Title: Mouse lymph node B cells: naive, activated, and activated with the MYC inhibitor MYCi361 [1-161 of 2579]

B cells were isolated from mouse lymph nodes and either analysed fresh (naive) or activated in culture. In this study, activation means triggering the B cell receptor, CD40 and the IL-4 receptor, which drives strong cell growth and proteome remodelling. One activated group received MYCi361, a small-molecule inhibitor that disrupts MYC–MAX dimerization and promotes MYC degradation. MYC is a transcription factor that drives biosynthetic and metabolic programs in activated lymphocytes.

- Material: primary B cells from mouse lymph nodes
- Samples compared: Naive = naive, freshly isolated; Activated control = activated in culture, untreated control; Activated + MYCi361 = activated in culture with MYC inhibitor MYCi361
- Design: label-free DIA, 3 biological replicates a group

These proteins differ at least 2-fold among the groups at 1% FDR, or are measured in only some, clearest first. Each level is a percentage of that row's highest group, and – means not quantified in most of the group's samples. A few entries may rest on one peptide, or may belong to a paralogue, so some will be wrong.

- Cep162 (Centrosomal protein of 162 kDa) [Q6ZQ06] | Naive = 100, Activated control = –, Activated + MYCi361 = <1
- Mreg (Melanoregulin) [Q6NVG5] | Naive = <1, Activated control = 53, Activated + MYCi361 = 100
- Samsn1 (SAM domain-containing protein SAMSN-1) [P57725] | Naive = 2, Activated control = 93, Activated + MYCi361 = 100
- Hmgcs1 (Hydroxymethylglutaryl-CoA synthase, cytoplasmic) [Q8JZK9] | Naive = 1, Activated control = 100, Activated + MYCi361 = 43
- Uhrf1 (E3 ubiquitin-protein ligase UHRF1) [Q8VDF2] | Naive = <1, Activated control = 100, Activated + MYCi361 = 12
- Atp6v0c (V-type proton ATPase 16 kDa proteolipid subunit c) [P63082] | Naive = 100, Activated control = 1, Activated + MYCi361 = 6
- Marcks (Myristoylated alanine-rich C-kinase substrate) [P26645] | Naive = 3, Activated control = 100, Activated + MYCi361 = 74
- Kmt5c (Histone-lysine N-methyltransferase KMT5C) [Q6Q783] | Naive = 100, Activated control = 2, Activated + MYCi361 = 3
- Cd83 (CD83 antigen) [O88324] | Naive = <1, Activated control = 100, Activated + MYCi361 = 51
- Myh14 (Myosin-14) [Q6URW6] | Naive = 3, Activated control = 100, Activated + MYCi361 = 70
- Cox7a2 (Cytochrome c oxidase subunit 7A2, mitochondrial) [P48771] | Naive = 2, Activated control = 82, Activated + MYCi361 = 100
- Slc7a5 (Large neutral amino acids transporter small subunit 1) [Q9Z127] | Naive = 3, Activated control = 66, Activated + MYCi361 = 100
- Oas3 (2'-5'-oligoadenylate synthase 3) [Q8VI93] | Naive = 100, Activated control = 2, Activated + MYCi361 = 4
- Pls3 (Plastin-3) [Q99K51] | Naive = 2, Activated control = 100, Activated + MYCi361 = 87
- Hook1 (Protein Hook homolog 1) [Q8BIL5] | Naive = 4, Activated control = 80, Activated + MYCi361 = 100
- Ly6d (Lymphocyte antigen 6D) [P35459] | Naive = 100, Activated control = 3, Activated + MYCi361 = 7
- Cyp51a1 (Lanosterol 14-alpha demethylase) [Q8K0C4] | Naive = 3, Activated control = 100, Activated + MYCi361 = 51
- P01750 (Ig heavy chain V region 102) | Naive = 100, Activated control = 3, Activated + MYCi361 = 3
- Ddah1 (N(G),N(G)-dimethylarginine dimethylaminohydrolase 1) [Q9CWS0] | Naive = 2, Activated control = 2, Activated + MYCi361 = 100
- Dhdds (Dehydrodolichyl diphosphate synthase complex subunit Dhdds) [Q99KU1] | Naive = 2, Activated control = 100, Activated + MYCi361 = 82
- Pde4dip (Myomegalin) [Q80YT7] | Naive = 2, Activated control = 62, Activated + MYCi361 = 100
- Tfap4 (Q8BHLH domain-containing protein) [Q8BWA4] | Naive = 2, Activated control = 100, Activated + MYCi361 = 94
- Ttc39b (Tetratricopeptide repeat protein 39B) [Q8BYY4] | Naive = 4, Activated control = 89, Activated + MYCi361 = 100
- Zfp41 (Zinc finger protein 41) [Q02526] | Naive = 100, Activated control = 2, Activated + MYCi361 = 8
- Cytip (Cytohesin-interacting protein) [Q91VY6] | Naive = 100, Activated control = 4, Activated + MYCi361 = 8
- Efr3a (Protein EFR3 homolog A) [Q8BG67] | Naive = 100, Activated control = 5, Activated + MYCi361 = 8
- Ankrd52 (Serine/threonine-protein phosphatase 6 regulatory ankyrin repeat subunit C) [Q8BTI7] | Naive = 2, Activated control = 100, Activated + MYCi361 = 49
- Slfn5 (Schlafen family member 5) [Q8CBA2] | Naive = 100, Activated control = 4, Activated + MYCi361 = 11
- Cd86 (T-lymphocyte activation antigen CD86) [P42082] | Naive = 3, Activated control = 50, Activated + MYCi361 = 100
- Slc3a2 (Amino acid transporter heavy chain SLC3A2) [P10852] | Naive = 5, Activated control = 39, Activated + MYCi361 = 100
- Pkib (cAMP-dependent protein kinase inhibitor beta) [Q04758] | Naive = 1, Activated control = 100, Activated + MYCi361 = 23
- Egr2 (E3 SUMO-protein ligase EGR2) [P08152] | Naive = 4, Activated control = 100, Activated + MYCi361 = 78
- Slc16a1 (Monocarboxylate transporter 1) [P53986] | Naive = 4, Activated control = 100, Activated + MYCi361 = 74
- Pnkd (Probable thioesterase PNKD) [Q69ZP3] | Naive = 5, Activated control = 100, Activated + MYCi361 = 68
- Pdp1 ([Pyruvate dehydrogenase [acetyl-transferring]]-phosphatase 1, mitochondrial) [Q3UV70] | Naive = 100, Activated control = 6, Activated + MYCi361 = 6
- Timm8a1 (Mitochondrial import inner membrane translocase subunit Tim8 A) [Q9WVA2] | Naive = 3, Activated control = 77, Activated + MYCi361 = 100
- Dhcr24 (Delta(24)-sterol reductase) [Q8VCH6] | Naive = 2, Activated control = 100, Activated + MYCi361 = 59
- Irf2 (Interferon regulatory factor 2) [P23906] | Naive = 100, Activated control = 4, Activated + MYCi361 = 6
- Mrpl42 (Large ribosomal subunit protein mL42) [Q9CPV3] | Naive = 6, Activated control = 100, Activated + MYCi361 = 61
- Shq1 (Protein SHQ1 homolog) [Q7TMX5] | Naive = 5, Activated control = 100, Activated + MYCi361 = 55
- Nsmce1 (Non-structural maintenance of chromosomes element 1 homolog) [Q9D720] | Naive = 100, Activated control = 5, Activated + MYCi361 = 6
- Timeless (Protein timeless homolog) [Q9R1X4] | Naive = 2, Activated control = 100, Activated + MYCi361 = 18
- Nlrc4 (NLR family CARD domain-containing protein 4) [Q3UP24] | Naive = 100, Activated control = 5, Activated + MYCi361 = 9
- Mov10 (Putative helicase MOV-10) [P23249] | Naive = 100, Activated control = 5, Activated + MYCi361 = 9
- Junb (Transcription factor JunB) [P09450] | Naive = 4, Activated control = 66, Activated + MYCi361 = 100
- Abcc4 (ATP-binding cassette sub-family C member 4) [E9Q236] | Naive = 6, Activated control = 100, Activated + MYCi361 = 71
- Larp4 (La-related protein 4) [Q8BWW4] | Naive = 6, Activated control = 100, Activated + MYCi361 = 51
- S100a4 (Protein S100-A4) [P07091] | Naive = 100, Activated control = 1, Activated + MYCi361 = 3
- Hps1 (BLOC-3 complex member HPS1) [O08983] | Naive = 100, Activated control = 8, Activated + MYCi361 = 6
- Ifit2 (Interferon-induced protein with tetratricopeptide repeats 2) [Q64112] | Naive = 100, Activated control = 3, Activated + MYCi361 = 8
- Filip1l (Filamin A-interacting protein 1-like) [Q6P6L0] | Naive = 100, Activated control = 8, Activated + MYCi361 = 11
- Hk2 (Hexokinase-2) [O08528] | Naive = 6, Activated control = 100, Activated + MYCi361 = 91
- Dpy30 (Protein dpy-30 homolog) [Q99LT0] | Naive = 4, Activated control = 61, Activated + MYCi361 = 100
- Kdelr2 (ER lumen protein-retaining receptor 2) [Q9CQM2] | Naive = 6, Activated control = 100, Activated + MYCi361 = 66
- Cluh (Clustered mitochondria protein homolog) [Q5SW19] | Naive = 6, Activated control = 100, Activated + MYCi361 = 49
- Q9CQ90 (Uncharacterized protein C9orf85 homolog) | Naive = 100, Activated control = 9, Activated + MYCi361 = 6
- C2cd2l (Phospholipid transfer protein C2CD2L) [Q80X80] | Naive = 100, Activated control = 4, Activated + MYCi361 = 5
- Tfrc (Transferrin receptor protein 1) [Q62351] | Naive = 7, Activated control = 100, Activated + MYCi361 = 40
- Hck (Tyrosine-protein kinase HCK) [P08103] | Naive = 100, Activated control = 6, Activated + MYCi361 = 18
- Cdk4 (Cyclin-dependent kinase 4) [P30285] | Naive = 6, Activated control = 100, Activated + MYCi361 = 46
- Eri1 (3'-5' exoribonuclease 1) [Q7TMF2] | Naive = 100, Activated control = 12, Activated + MYCi361 = 9
- Prmt7 (Protein arginine N-methyltransferase 7) [Q922X9] | Naive = 5, Activated control = 100, Activated + MYCi361 = 82
- Phf1 (PHD finger protein 1) [Q9Z1B8] | Naive = 100, Activated control = 7, Activated + MYCi361 = 21
- Ltv1 (Protein LTV1 homolog) [Q6NSQ7] | Naive = 8, Activated control = 100, Activated + MYCi361 = 68
- Ighd (A0A0A6Immunoglobulin heavy constant delta) [A0A0A6YW14] | Naive = 100, Activated control = –, Activated + MYCi361 = 5
- Hmgb3 (High mobility group protein B3) [O54879] | Naive = 100, Activated control = 8, Activated + MYCi361 = 10
- Ctsh (Pro-cathepsin H) [P49935] | Naive = 100, Activated control = 9, Activated + MYCi361 = 12
- Ftsj3 (pre-rRNA 2'-O-ribose RNA methyltransferase FTSJ3) [Q9DBE9] | Naive = 9, Activated control = 100, Activated + MYCi361 = 60
- Antkmt (Adenine nucleotide translocase lysine N-methyltransferase) [Q501J2] | Naive = 7, Activated control = 100, Activated + MYCi361 = 80
- Dennd6a (Protein DENND6A) [Q8BH65] | Naive = 100, Activated control = 6, Activated + MYCi361 = 9
- Acbd6 (Acyl-CoA-binding domain-containing protein 6) [Q9D061] | Naive = 6, Activated control = 100, Activated + MYCi361 = 48
- Ciao2b (Cytosolic iron-sulfur assembly component 2B) [Q9D187] | Naive = 7, Activated control = 100, Activated + MYCi361 = 95
- Ets1 (Protein C-ets-1) [P27577] | Naive = 100, Activated control = 11, Activated + MYCi361 = 8
- Sepsecs (O-phosphoseryl-tRNA(Sec) selenium transferase) [Q6P6M7] | Naive = 10, Activated control = 100, Activated + MYCi361 = 99
- Dgka (Diacylglycerol kinase alpha) [O88673] | Naive = 100, Activated control = 7, Activated + MYCi361 = 9
- Lss (Lanosterol synthase) [Q8BLN5] | Naive = 6, Activated control = 100, Activated + MYCi361 = 47
- Hells (Lymphocyte-specific helicase) [Q60848] | Naive = 3, Activated control = 100, Activated + MYCi361 = 15
- Dohh (Deoxyhypusine hydroxylase) [Q99LN9] | Naive = 5, Activated control = 100, Activated + MYCi361 = 45
- Sdhaf2 (Succinate dehydrogenase assembly factor 2, mitochondrial) [Q8C6I2] | Naive = 4, Activated control = 100, Activated + MYCi361 = 46
- Mtnd1 (NADH-ubiquinone oxidoreductase chain 1) [P03888] | Naive = 100, Activated control = 5, Activated + MYCi361 = 17
- Dennd5a (DENN domain-containing protein 5A) [Q6PAL8] | Naive = 100, Activated control = 6, Activated + MYCi361 = 10
- Rplp1 (Large ribosomal subunit protein P1) [P47955] | Naive = 6, Activated control = 94, Activated + MYCi361 = 100
- Rnf169 (E3 ubiquitin-protein ligase RNF169) [E9Q7F2] | Naive = 100, Activated control = 6, Activated + MYCi361 = 28
- Gbp5 (Guanylate-binding protein 5) [Q8CFB4] | Naive = 100, Activated control = 7, Activated + MYCi361 = 9
- Trim59 (Tripartite motif-containing protein 59) [Q922Y2] | Naive = 100, Activated control = 7, Activated + MYCi361 = 16
- Syngr2 (Synaptogyrin-2) [O55101] | Naive = 9, Activated control = 91, Activated + MYCi361 = 100
- Ifit3 (Interferon-induced protein with tetratricopeptide repeats 3) [Q64345] | Naive = 100, Activated control = 3, Activated + MYCi361 = 6
- Gbp4 (Guanylate-binding protein 4) [A4UUI3] | Naive = 100, Activated control = –, Activated + MYCi361 = 7
- Nhej1 (Non-homologous end-joining factor 1) [Q3KNJ2] | Naive = 100, Activated control = 5, Activated + MYCi361 = 23
- Tmem131 (Transmembrane protein 131) [O70472] | Naive = 5, Activated control = 100, Activated + MYCi361 = 33
- Rrp1b (Ribosomal RNA processing protein 1 homolog B) [Q91YK2] | Naive = 8, Activated control = 100, Activated + MYCi361 = 57
- Fgd3 (FYVE, RhoGEF and PH domain-containing protein 3) [O88842] | Naive = 100, Activated control = 8, Activated + MYCi361 = 24
- Lamtor5 (Ragulator complex protein LAMTOR5) [Q9D1L9] | Naive = 8, Activated control = 100, Activated + MYCi361 = 70
- Lgals9 (Galectin-9) [O08573] | Naive = 100, Activated control = 16, Activated + MYCi361 = 12
- Cdca7 (Cell division cycle-associated protein 7) [Q9D0M2] | Naive = 4, Activated control = 100, Activated + MYCi361 = 37
- Sorl1 (Sortilin-related receptor) [O88307] | Naive = 100, Activated control = 26, Activated + MYCi361 = 7
- Mrps25 (Small ribosomal subunit protein mS25) [Q9D125] | Naive = 100, Activated control = 7, Activated + MYCi361 = 10
- Cox7c (Cytochrome c oxidase subunit 7C, mitochondrial) [P17665] | Naive = 5, Activated control = 53, Activated + MYCi361 = 100
- Wdr13 (WD repeat-containing protein 13) [Q91V09] | Naive = 100, Activated control = 7, Activated + MYCi361 = 30
- Pex19 (Peroxisomal biogenesis factor 19) [Q8VCI5] | Naive = 1, Activated control = 100, Activated + MYCi361 = 63
- Trmt11 (tRNA (guanine(10)-N(2))-methyltransferase TRMT11) [Q9CWH5] | Naive = 100, Activated control = 4, Activated + MYCi361 = 10
- Dynlrb1 (Dynein light chain roadblock-type 1) [P62627] | Naive = 13, Activated control = 100, Activated + MYCi361 = 86
- Card6 (E9Caspase recruitment domain family, member 6) [E9PWH2] | Naive = 100, Activated control = 10, Activated + MYCi361 = 9
- Heatr3 (HEAT repeat-containing protein 3) [Q8BQM4] | Naive = 10, Activated control = 100, Activated + MYCi361 = 62
- Slfn2 (Schlafen family member 2) [Q9Z0I6] | Naive = 9, Activated control = 100, Activated + MYCi361 = 37
- Usp36 (Ubiquitin carboxyl-terminal hydrolase 36) [B1AQJ2] | Naive = 8, Activated control = 98, Activated + MYCi361 = 100
- Alkbh6 (Probable RNA/DNA demethylase ALKBH6) [Q8K2U2] | Naive = 10, Activated control = 99, Activated + MYCi361 = 100
- Kpna2 (Importin subunit alpha-1) [P52293] | Naive = 8, Activated control = 100, Activated + MYCi361 = 36
- Cuedc2 (CUE domain-containing protein 2) [Q9CXX9] | Naive = 8, Activated control = 100, Activated + MYCi361 = 65
- Slc12a2 (Solute carrier family 12 member 2) [P55012] | Naive = 4, Activated control = 60, Activated + MYCi361 = 100
- Bsg (Basigin) [P18572] | Naive = 10, Activated control = 100, Activated + MYCi361 = 76
- Ybx3 (Y-box-binding protein 3) [Q9JKB3] | Naive = 11, Activated control = 100, Activated + MYCi361 = 64
- Desi1 (Desumoylating isopeptidase 1) [Q9CQT7] | Naive = 5, Activated control = 100, Activated + MYCi361 = 62
- Klhdc4 (Kelch domain-containing protein 4) [Q921I2] | Naive = 8, Activated control = 100, Activated + MYCi361 = 57
- Slc7a1 (High affinity cationic amino acid transporter 1) [Q09143] | Naive = 11, Activated control = 50, Activated + MYCi361 = 100
- Mif (Macrophage migration inhibitory factor) [P34884] | Naive = 12, Activated control = 94, Activated + MYCi361 = 100
- Psat1 (Phosphoserine aminotransferase) [Q99K85] | Naive = 12, Activated control = 50, Activated + MYCi361 = 100
- Rspry1 (RING finger and SPRY domain-containing protein 1) [Q8BVR6] | Naive = 100, Activated control = 9, Activated + MYCi361 = 8
- Rubcnl (Protein associated with UVRAG as autophagy enhancer) [Q3TD16] | Naive = 100, Activated control = 10, Activated + MYCi361 = 19
- Banf1 (Barrier-to-autointegration factor) [O54962] | Naive = 12, Activated control = 100, Activated + MYCi361 = 93
- Clpb (Mitochondrial disaggregase) [Q60649] | Naive = 11, Activated control = 100, Activated + MYCi361 = 91
- Tarbp1 (tRNA (guanosine(18)-2'-O)-methyltransferase TARBP1) [E9Q368] | Naive = 8, Activated control = 100, Activated + MYCi361 = 62
- Zbtb38 (Q3CtBP-interacting BTB zinc finger protein) [Q3LR78] | Naive = 7, Activated control = 100, Activated + MYCi361 = 89
- Nfyb (Nuclear transcription factor Y subunit beta) [P63139] | Naive = 100, Activated control = 6, Activated + MYCi361 = 13
- Cars1 (Cysteine--tRNA ligase, cytoplasmic) [Q9ER72] | Naive = 16, Activated control = 94, Activated + MYCi361 = 100
- Idi1 (Isopentenyl-diphosphate Delta-isomerase 1) [P58044] | Naive = 12, Activated control = 100, Activated + MYCi361 = 66
- Noc3l (Nucleolar complex protein 3 homolog) [Q8VI84] | Naive = 11, Activated control = 100, Activated + MYCi361 = 66
- Sqstm1 (Sequestosome-1) [Q64337] | Naive = 11, Activated control = 60, Activated + MYCi361 = 100
- Tor1aip2 (Torsin-1A-interacting protein 2) [Q8BYU6] | Naive = 12, Activated control = 100, Activated + MYCi361 = 86
- Snrnp35 (U11/U12 small nuclear ribonucleoprotein 35 kDa protein) [Q9D384] | Naive = 100, Activated control = 7, Activated + MYCi361 = 13
- Ralbp1 (RalA-binding protein 1) [Q62172] | Naive = 6, Activated control = 100, Activated + MYCi361 = 92
- Tmem258 (Dolichyl-diphosphooligosaccharide--protein glycosyltransferase subunit TMEM258) [P61166] | Naive = 100, Activated control = –, Activated + MYCi361 = 5
- Tarbp2 (RISC-loading complex subunit TARBP2) [P97473] | Naive = 11, Activated control = 100, Activated + MYCi361 = 66
- Rpain (RPA-interacting protein) [Q9CWY9] | Naive = 100, Activated control = 9, Activated + MYCi361 = 8
- Iap (IgE-binding protein) [P03975] | Naive = 5, Activated control = 100, Activated + MYCi361 = 61
- Mtnd5 (NADH-ubiquinone oxidoreductase chain 5) [P03921] | Naive = 100, Activated control = 3, Activated + MYCi361 = 3
- Zbtb14 (Zinc finger and BTB domain-containing protein 14) [Q08376] | Naive = 100, Activated control = 15, Activated + MYCi361 = 13
- Psme3 (Proteasome activator complex subunit 3) [P61290] | Naive = 15, Activated control = 100, Activated + MYCi361 = 63
- Pik3c2b (E9Phosphatidylinositol-4-phosphate 3-kinase catalytic subunit type 2 beta) [E9QAN8] | Naive = 100, Activated control = 8, Activated + MYCi361 = 17
- Urm1 (Ubiquitin-related modifier 1) [Q9D2P4] | Naive = 5, Activated control = 100, Activated + MYCi361 = 64
- Fry (Protein furry homolog) [E9Q8I9] | Naive = 100, Activated control = 7, Activated + MYCi361 = 32
- Sf3b5 (Splicing factor 3B subunit 5) [Q923D4] | Naive = 8, Activated control = 100, Activated + MYCi361 = 71
- Rpl18 (Large ribosomal subunit protein eL18) [P35980] | Naive = 12, Activated control = 100, Activated + MYCi361 = 51
- Zwint (Outer kinetochore KNL1 complex subunit ZWINT) [Q9CQU5] | Naive = 10, Activated control = 100, Activated + MYCi361 = 76
- Itm2b (Integral membrane protein 2B) [O89051] | Naive = 3, Activated control = 82, Activated + MYCi361 = 100
- Aven (Cell death regulator Aven) [Q9D9K3] | Naive = 7, Activated control = 100, Activated + MYCi361 = 56
- B4galnt1 (Beta-1,4 N-acetylgalactosaminyltransferase 1) [Q09200] | Naive = 100, Activated control = 48, Activated + MYCi361 = 10
- Dus2 (tRNA-dihydrouridine(20) synthase [NAD(P)+]-like) [Q9D7B1] | Naive = 13, Activated control = 100, Activated + MYCi361 = 95
- Nkap (NF-kappa-B-activating protein) [Q9D0F4] | Naive = 100, Activated control = 6, Activated + MYCi361 = 7
- Dynlt1 (Dynein light chain Tctex-type 1) [P51807] | Naive = 100, Activated control = 8, Activated + MYCi361 = 13
- Tmc5 (Transmembrane channel-like protein 5) [Q32NZ6] | Naive = 100, Activated control = 6, Activated + MYCi361 = 29
- Mrm3 (rRNA methyltransferase 3, mitochondrial) [Q5ND52] | Naive = 13, Activated control = 100, Activated + MYCi361 = 77
- Atp5po (ATP synthase peripheral stalk subunit OSCP, mitochondrial) [Q9DB20] | Naive = 100, Activated control = 11, Activated + MYCi361 = 17
- Slc25a16 (Solute carrier family 25 member 16) [Q8C0K5] | Naive = 10, Activated control = 96, Activated + MYCi361 = 100
- Smc4 (Structural maintenance of chromosomes protein 4) [Q8CG47] | Naive = 12, Activated control = 100, Activated + MYCi361 = 38
- Ripor2 (Rho family-interacting cell polarization regulator 2) [Q80U16] | Naive = 100, Activated control = 13, Activated + MYCi361 = 23
- Trub2 (Pseudouridylate synthase TRUB2, mitochondrial) [Q91WG3] | Naive = 6, Activated control = 100, Activated + MYCi361 = 75
- Trmt112 (Multifunctional methyltransferase subunit TRM112-like protein) [Q9DCG9] | Naive = 14, Activated control = 100, Activated + MYCi361 = 69
- Spi1 (Transcription factor PU.1) [P17433] | Naive = 100, Activated control = 10, Activated + MYCi361 = 12
- Map1lc3b (Microtubule-associated protein 1 light chain 3 beta) [Q9CQV6] | Naive = 13, Activated control = 100, Activated + MYCi361 = 84
- Grpel2 (GrpE protein homolog 2, mitochondrial) [O88396] | Naive = 13, Activated control = 84, Activated + MYCi361 = 100

Activation antigens CD83 and CD86, the amino acid transporter pair SLC7A5/SLC3A2, and sterol synthesis enzymes HMGCS1 and CYP51A1 are all low in naive cells and rise with activation. Interferon-linked proteins such as OAS3, SLFN5 and GVIN1 are highest in naive cells. With MYCi361, the cell-cycle-linked epigenetic regulator UHRF1 and the sterol enzymes fall well below activated-control levels, while SLC7A5, SLC3A2 and CD86 are not reduced.